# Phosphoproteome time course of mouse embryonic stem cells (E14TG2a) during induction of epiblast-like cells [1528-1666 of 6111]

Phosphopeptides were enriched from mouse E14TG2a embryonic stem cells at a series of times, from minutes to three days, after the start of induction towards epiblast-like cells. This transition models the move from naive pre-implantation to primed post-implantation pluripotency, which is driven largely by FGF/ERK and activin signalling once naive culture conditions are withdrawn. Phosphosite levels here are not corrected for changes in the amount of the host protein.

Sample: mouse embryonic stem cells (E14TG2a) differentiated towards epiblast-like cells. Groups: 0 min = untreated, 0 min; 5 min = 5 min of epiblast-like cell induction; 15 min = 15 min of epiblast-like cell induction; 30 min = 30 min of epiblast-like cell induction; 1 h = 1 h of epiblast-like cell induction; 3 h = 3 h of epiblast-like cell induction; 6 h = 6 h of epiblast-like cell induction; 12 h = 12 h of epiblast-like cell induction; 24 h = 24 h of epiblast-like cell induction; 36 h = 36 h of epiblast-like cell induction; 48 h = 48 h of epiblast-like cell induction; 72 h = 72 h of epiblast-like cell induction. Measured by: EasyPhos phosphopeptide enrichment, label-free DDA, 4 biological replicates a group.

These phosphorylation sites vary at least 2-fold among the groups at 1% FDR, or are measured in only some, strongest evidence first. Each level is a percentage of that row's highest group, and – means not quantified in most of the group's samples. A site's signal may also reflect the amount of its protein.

gene	residue	accession	protein_name	0 min	5 min	15 min	30 min	1 h	3 h	6 h	12 h	24 h	36 h	48 h	72 h
Scaf11	S498	E9PZM7	SR-related CTD-associated factor 11	35	35	32	33	30	33	43	56	62	69	90	100
Bag3	S297	Q9JLV1	BAG family molecular chaperone regulator 3	97	62	49	51	41	53	84	100	87	55	35	23
Ccar2	S124	Q8VDP4	Cell cycle and apoptosis regulator protein 2	26	84	100	55	48	16	–	–	28	38	40	31
F2rl1	S377	P55086	Proteinase-activated receptor 2	100	47	52	13	7	–	–	16	–	19	73	53
Stau2	S489	Q8CJ67	Double-stranded RNA-binding protein Staufen homolog 2	13	93	64	100	59	44	–	–	24	21	32	–
Braf	S348	P28028	Serine/threonine-protein kinase B-raf	28	29	18	17	22	28	32	50	70	95	100	69
Ralgapa1	T1001	Q6GYP7	Ral GTPase-activating protein subunit alpha-1	100	87	83	81	57	37	18	21	19	19	13	24
Phf21a	S464	Q6ZPK0	PHD finger protein 21A	32	29	31	39	18	36	8	28	75	73	100	43
Stmn1	S16	P54227	Stathmin	16	19	30	91	69	38	46	48	75	100	73	49
Prkra	S18	Q9WTX2	Interferon-inducible double-stranded RNA-dependent protein kinase activator A	100	77	47	44	36	35	28	26	23	22	28	56
Stag1	S24	Q9D3E6	Cohesin subunit SA-1	100	87	74	87	89	85	66	72	52	33	29	39
Dmtn	S85	Q9WV69	Dematin	–	43	66	80	100	74	89	100	85	65	41	22
Gapvd1	T762	Q6PAR5	GTPase-activating protein and VPS9 domain-containing protein 1	9	12	16	37	58	47	48	30	33	35	62	100
Ttyh3	S522	Q6P5F7	Protein tweety homolog 3	28	22	14	23	14	17	42	72	57	34	39	100
Tjp2	S140	Q9Z0U1	Tight junction protein 2	12	7	8	–	8	14	38	100	88	76	77	17
Rell1	S245	Q8K2J7	RELT-like protein 1	10	31	17	58	35	36	80	100	30	15	16	13
Gja1	S328	P23242	Gap junction alpha-1 protein	–	–	–	–	–	–	–	15	40	64	60	100
Prrc2b	S226	Q7TPM1	Protein PRRC2B	100	86	72	85	83	68	81	52	58	41	30	18
Pdzd4	S242	Q9QY39	PDZ domain-containing protein 4	–	–	–	–	–	–	24	77	100	91	56	50
Mcm3	T735	P25206	DNA replication licensing factor MCM3	18	29	30	21	24	15	15	26	14	11	100	99
Ythdc1	S118	E9Q5K9	YTH domain-containing protein 1	–	96	85	100	36	–	–	–	–	8	–	–
Eif2ak4	S550	Q9QZ05	eIF-2-alpha kinase GCN2	49	41	42	22	22	37	34	34	28	15	57	100
Raph1	T195	F2Z3U3	Ras association (RalGDS/AF-6) and pleckstrin homology domains 1	66	87	65	100	80	37	41	60	71	59	46	18
Znf318	S557	Q99PP2	Zinc finger protein 318	50	97	87	100	66	39	–	23	30	34	43	33
Tns3	S1436	Q5SSZ5	Tensin-3	28	28	22	25	25	20	–	62	89	100	71	–
Arhgap23	S421	Q69ZH9	Rho GTPase-activating protein 23	100	95	77	57	63	55	56	49	49	35	36	26
Hdac1	S423	O09106	Histone deacetylase 1	19	–	15	18	11	16	13	11	–	14	99	100
Itsn1	S335	Q9Z0R4	Intersectin-1	84	91	89	100	90	79	80	71	55	39	41	59
Fgd1	S135	P52734	FYVE, RhoGEF and PH domain-containing protein 1	58	91	100	66	66	50	21	–	–	–	10	22
Q8C708	T113 and/or T117	Q8C708	Transmembrane protein C16orf54 homolog	73	67	51	71	60	53	64	100	56	21	16	–
Pcf11	S1518	G3X9Z4	Pre-mRNA cleavage complex 2 protein Pcf11	45	81	100	87	61	37	38	36	35	44	38	37
Myo18a	S1063	Q9JMH9	Unconventional myosin-XVIIIa	54	83	98	100	77	52	27	–	13	23	12	26
Cep135	S1130	Q6P5D4	Centrosomal protein of 135 kDa	23	64	100	34	99	54	47	33	9	12	8	16
Ercc6l	S1080	Q8BHK9	DNA excision repair protein ERCC-6-like	35	32	54	13	22	36	49	55	75	100	67	30
Cast	S323	P51125	Calpastatin	32	80	71	100	–	–	–	22	–	27	17	7
Nktr	T253	P30415	NK-tumor recognition protein	43	35	30	43	62	82	76	81	78	100	81	58
Myo10	S1167	F8VQB6	Unconventional myosin-X	53	71	68	100	66	78	84	86	78	98	69	23
Lin9	S65	Q8C735	Protein lin-9 homolog	–	89	86	100	65	31	–	–	–	20	–	15
Ssr1	S281	Q9CY50	Translocon-associated protein subunit alpha	–	100	92	87	83	56	32	21	–	48	–	24
Chd1	S1038	P40201	Chromodomain-helicase-DNA-binding protein 1	24	22	20	27	13	–	–	21	–	70	100	71
Ppp1r12a	S479	Q9DBR7	Protein phosphatase 1 regulatory subunit 12A	–	26	26	36	51	64	83	72	86	100	46	18
Nup98	S1037	Q6PFD9	Nuclear pore complex protein Nup98-Nup96	15	45	67	100	47	17	11	15	8	17	14	32
Srrt	S21	Q99MR6	Serrate RNA effector molecule homolog	8	12	12	26	37	69	73	100	100	86	70	24
Clgn	S592	P52194	Calmegin	60	50	60	93	100	59	60	48	77	54	35	22
Nvl	S133	Q9DBY8	Nuclear valosin-containing protein-like	–	22	40	–	33	44	68	44	62	100	64	77
Rhbdf2	S60	Q80WQ6	Inactive rhomboid protein 2	99	100	94	44	–	–	–	–	–	15	39	38
Pcdh1	S1012	F7BJK1	Protocadherin 1	–	16	–	–	–	–	–	–	13	49	100	49
Racgap1	T278	Q9WVM1	Rac GTPase-activating protein 1	38	22	26	–	–	25	36	27	46	81	100	61
Sntb2	S202	Q61235	Beta-2-syntrophin	14	58	100	87	80	23	18	–	21	–	–	–
Dlgap5	S780	Q8K4R9	Disks large-associated protein 5	38	100	94	55	55	–	42	25	27	42	12	17
Ung	S43	P97931	Uracil-DNA glycosylase	50	30	24	25	28	32	37	46	74	100	93	33
Ttc7b	S677	E9Q6P5	Tetratricopeptide repeat protein 7B	96	66	49	69	77	94	94	100	73	42	37	26
Cdc20	T59	Q9JJ66	Cell division cycle protein 20 homolog	14	27	30	28	44	75	90	99	89	100	43	54
Nifk	T261	Q91VE6	MKI67 FHA domain-interacting nucleolar phosphoprotein	18	35	42	32	29	55	84	54	53	100	80	89
Lsr	S325	Q99KG5	Lipolysis-stimulated lipoprotein receptor	–	–	–	–	–	–	–	–	4	17	30	100
Rif1	S2208	Q6PR54	Telomere-associated protein RIF1	36	37	29	35	40	50	59	48	81	100	53	40
Bahcc1	S1658	Q3UHR0	BAH and coiled-coil domain-containing protein 1	22	19	26	25	21	–	19	32	50	42	86	100
Gigyf1	S28	Q99MR1	GRB10-interacting GYF protein 1	37	100	89	58	40	22	19	17	21	24	14	–
Kansl1	T934	Q80TG1	KAT8 regulatory NSL complex subunit 1	30	100	80	80	67	42	29	30	39	40	35	24
Mxra7	S79	Q9CZH7	Matrix-remodeling-associated protein 7	15	30	36	43	39	36	31	22	29	29	63	100
Tpd52	S40	Q62393	Tumor protein D52	68	82	74	100	94	67	55	75	59	47	33	11
Frmd4a	S696	Q8BIE6	FERM domain-containing protein 4A	81	69	100	76	75	79	84	78	33	22	8	11
Hnrnpf	S107	Q9Z2X1	Heterogeneous nuclear ribonucleoprotein F	25	18	21	19	33	100	81	37	24	22	24	26
Styxl2	S42	Q148W8	Serine/threonine/tyrosine-interacting-like protein 2	–	–	–	17	17	31	31	100	52	52	–	–
Matr3	S188	Q8K310	Matrin-3	29	100	96	98	85	22	23	26	34	36	37	33
Tomm20	S135	Q9DCC8	Mitochondrial import receptor subunit TOM20 homolog	45	100	51	48	45	19	16	19	27	26	60	36
Cnksr3	S383	Q8BMA3	Connector enhancer of kinase suppressor of ras 3	44	33	31	25	24	22	30	30	63	76	54	100
Plekhm1	S433	Q7TSI1	Pleckstrin homology domain-containing family M member 1	28	80	79	100	66	31	27	28	43	72	30	28
Ampd2	S113	Q9DBT5	AMP deaminase 2	15	91	72	73	25	19	–	24	31	67	100	93
Lin28a	S184	Q8K3Y3	Protein lin-28 homolog A	–	12	10	14	17	–	–	25	30	100	63	61
Hells	S486	Q60848	Lymphocyte-specific helicase	32	25	27	29	29	26	32	39	73	100	77	50
Ncapd2	T1319	Q8K2Z4	Condensin complex subunit 1	–	14	16	100	97	18	11	12	11	17	13	16
Arhgap32	S706	Q811P8	Rho GTPase-activating protein 32	38	25	27	18	22	44	49	100	87	58	36	26
Scrib	S1359	Q80U72	Protein scribble homolog	43	94	90	58	100	33	25	10	18	27	14	15
Styxl2	S436	Q148W8	Serine/threonine/tyrosine-interacting-like protein 2	–	14	13	23	23	11	43	100	94	85	16	–
Lad1	T41	P57016	Ladinin-1	–	5	–	–	–	10	–	–	–	19	38	100
Mybbp1a	T1256	Q7TPV4	Myb-binding protein 1A	33	28	27	25	51	53	64	54	78	100	70	58
Ahctf1	S1191	Q8CJF7	Protein ELYS	38	49	100	87	37	26	35	6	7	20	17	33
Plekhf2	S226	Q91WB4	Pleckstrin homology domain-containing family F member 2	52	100	64	31	26	19	23	39	27	24	29	25
Hnrnpc	S113	Q9Z204	Heterogeneous nuclear ribonucleoproteins C1/C2	–	60	100	70	22	–	–	–	–	–	7	–
Hormad1	S307	Q9D5T7	HORMA domain-containing protein 1	38	28	26	21	15	19	29	37	55	100	42	6
Marcks	S122	P26645	Myristoylated alanine-rich C-kinase substrate	–	–	–	–	–	7	22	30	24	22	40	100
Mark2	S514	Q05512	Serine/threonine-protein kinase MARK2	77	99	74	100	85	77	89	88	79	60	33	22
Terf2	S364	O35144	Telomeric repeat-binding factor 2	65	80	82	69	95	83	100	70	63	37	25	29
Rpl30	S10	P62889	Large ribosomal subunit protein eL30	47	40	37	45	40	41	46	62	75	94	100	83
Sik3	S592	Q6P4S6	Serine/threonine-protein kinase SIK3	23	23	32	30	29	33	38	62	41	58	76	100
Caskin1	S791	Q6P9K8	Caskin-1	–	79	62	83	100	62	40	57	25	13	–	25
Pecam1	S636	Q08481	Platelet endothelial cell adhesion molecule	85	100	94	92	62	20	23	62	87	58	19	–
Sos1	S1251	Q62245	Son of sevenless homolog 1	100	61	55	81	87	64	39	32	43	49	15	15
Dot1l	S1105	Q6XZL8	Histone-lysine N-methyltransferase, H3 lysine-79 specific	40	20	15	24	25	34	28	39	58	100	57	42
Ahnak	S213	E9Q616	AHNAK nucleoprotein	8	45	10	41	35	61	100	96	70	32	4	5
Rps6ka3	T365	P18654	Ribosomal protein S6 kinase alpha-3	29	82	78	86	100	59	34	25	9	26	32	47
Rreb1	S1363 and/or S1366	Q3UH06	Ras-responsive element-binding protein 1	82	100	98	93	99	89	81	66	60	23	23	41
Ppfibp1	S435	Q8C8U0	Liprin-beta-1	58	63	65	80	87	2	55	82	76	84	78	100
Lsg1	S268	Q3UM18	Large subunit GTPase 1 homolog	47	35	25	37	39	36	48	67	62	100	90	56
Sos1	S1215	Q62245	Son of sevenless homolog 1	–	100	96	85	50	22	–	–	–	–	–	–
Arvcf	S337	P98203	Splicing regulator ARVCF	49	24	24	27	32	29	53	100	98	58	38	35
Tom1	S472	O88746	Target of Myb1 membrane trafficking protein	30	71	100	74	50	40	46	24	41	38	22	33
Lnpk	S194	Q7TQ95	Endoplasmic reticulum junction formation protein lunapark	–	80	92	100	74	61	25	22	22	23	17	34
Slc9a1	T699	Q61165	Sodium/hydrogen exchanger 1	100	2	–	–	–	–	–	–	–	–	–	–
Mybbp1a	S1244	Q7TPV4	Myb-binding protein 1A	35	30	31	40	52	57	82	62	85	100	93	67
Kdm2b	S797	Q6P1G2	Lysine-specific demethylase 2B	–	–	20	24	–	25	19	47	100	61	45	19
E9Q7Y3	T32 and/or S36	E9Q7Y3	Uncharacterized protein ENSP00000471857 homolog	100	60	67	18	28	56	93	57	63	18	–	17
Bub1b	S377	Q9Z1S0	Mitotic checkpoint serine/threonine-protein kinase BUB1 beta	–	14	16	–	20	27	34	51	100	66	57	47
Ncbp1	S7	Q3UYV9	Nuclear cap-binding protein subunit 1	27	98	100	62	53	16	13	16	16	29	18	15
Foxk2	S360	Q3UCQ1	Forkhead box protein K2	24	27	38	41	51	29	27	21	20	14	42	100
Mybbp1a	T1277	Q7TPV4	Myb-binding protein 1A	56	47	62	19	43	57	75	57	86	100	68	62
Elf3	S235	Q3UPW2	ETS-related transcription factor Elf-3	100	72	47	62	79	22	23	10	17	11	8	–
Pag1	S292 and/or S295	Q3U1F9	Phosphoprotein associated with glycosphingolipid-enriched microdomains 1	29	12	–	100	92	86	73	70	30	–	–	–
Lmo7	S652	E9PYF4	LIM domain only 7	34	22	22	24	20	24	47	100	67	42	20	–
Rab11fip5	S296	Q8R361	Rab11 family-interacting protein 5	81	100	68	73	60	87	84	73	37	16	–	–
Ptdss2	S12	Q9Z1X2	Phosphatidylserine synthase 2	54	97	64	87	80	100	30	28	27	53	32	16
Abl2	S621	Q4JIM5	Tyrosine-protein kinase ABL2	79	67	66	25	35	49	62	73	74	100	89	73
Plec	S1443	Q9QXS1	Plectin	38	31	33	26	25	33	99	68	100	64	49	40
Gab1	S420	Q9QYY0	GRB2-associated-binding protein 1	28	27	28	31	32	40	40	75	65	100	59	34
Arhgap21	S1426	Q6DFV3	Rho GTPase-activating protein 21	97	32	14	36	26	23	78	100	70	38	27	62
Ahctf1	S1507	Q8CJF7	Protein ELYS	39	60	84	85	100	60	33	30	40	44	38	45
Plekha7	S868	Q3UIL6	Pleckstrin homology domain-containing family A member 7	28	100	93	59	60	38	36	32	14	40	32	26
Osbpl11	S179	Q8CI95	Oxysterol-binding protein	62	100	53	64	49	27	13	22	18	29	7	5
Gtpbp4	S558	Q99ME9	GTP-binding protein 4	12	–	11	38	–	31	41	52	21	49	49	100
Pola1	T180	P33609	DNA polymerase alpha catalytic subunit	37	83	100	62	40	27	33	14	35	34	23	30
Ncoa3	S850	O09000	Nuclear receptor coactivator 3	68	100	54	25	15	11	12	15	17	38	23	32
Map4	S667	P27546	Microtubule-associated protein 4	100	88	90	88	93	94	84	74	69	38	38	42
Arid3a	S102	Q62431	AT-rich interactive domain-containing protein 3A	85	75	63	100	82	56	56	50	34	23	27	24
Dnajc6	S683	Q80TZ3	Auxilin	16	44	77	95	62	84	63	100	68	34	12	4
Upf3b	S453	Q3ULL6	UPF3 regulator of nonsense transcripts homolog B (yeast)	52	88	100	95	97	50	35	31	25	40	39	29
Sbno1	S690	Q689Z5	Protein strawberry notch homolog 1	17	14	13	6	35	45	37	48	51	19	36	100
Tcf12	S89	Q61286	Transcription factor 12	11	26	20	–	–	–	52	33	52	100	57	77
Wnk3	S1550	Q80XP9	Serine/threonine-protein kinase WNK3	33	80	69	78	76	49	43	59	89	100	64	38
Bicral	S939	Q8CHH5	BRD4-interacting chromatin-remodeling complex-associated protein-like	27	100	53	15	12	14	19	28	30	22	14	–
Aurkb	S17	O70126	Aurora kinase B	32	26	18	9	14	27	55	61	100	49	85	60
Ptpn13	S962	Q64512	Tyrosine-protein phosphatase non-receptor type 13	8	13	–	6	–	–	–	19	45	90	94	100
Fzr1	S40	Q9R1K5	Fizzy-related protein homolog	31	16	13	26	32	37	49	76	100	93	27	14
Afdn	T1330	Q9QZQ1	Afadin	37	20	14	12	17	18	25	31	48	55	80	100
Styxl2	S34	Q148W8	Serine/threonine/tyrosine-interacting-like protein 2	–	–	–	17	17	31	31	100	52	54	–	–
Top2a	S1239	Q01320	DNA topoisomerase 2-alpha	32	76	100	87	43	49	–	26	70	85	63	–
Fchsd2	S681	Q3USJ8	F-BAR and double SH3 domains protein 2	34	94	90	100	63	46	40	37	51	41	31	27
Yap1	S46	P46938	Transcriptional coactivator YAP1	100	69	52	38	23	19	23	32	49	39	31	21
Arhgap17	T736	Q3UIA2	Rho GTPase-activating protein 17	100	72	66	76	48	50	55	54	41	25	29	22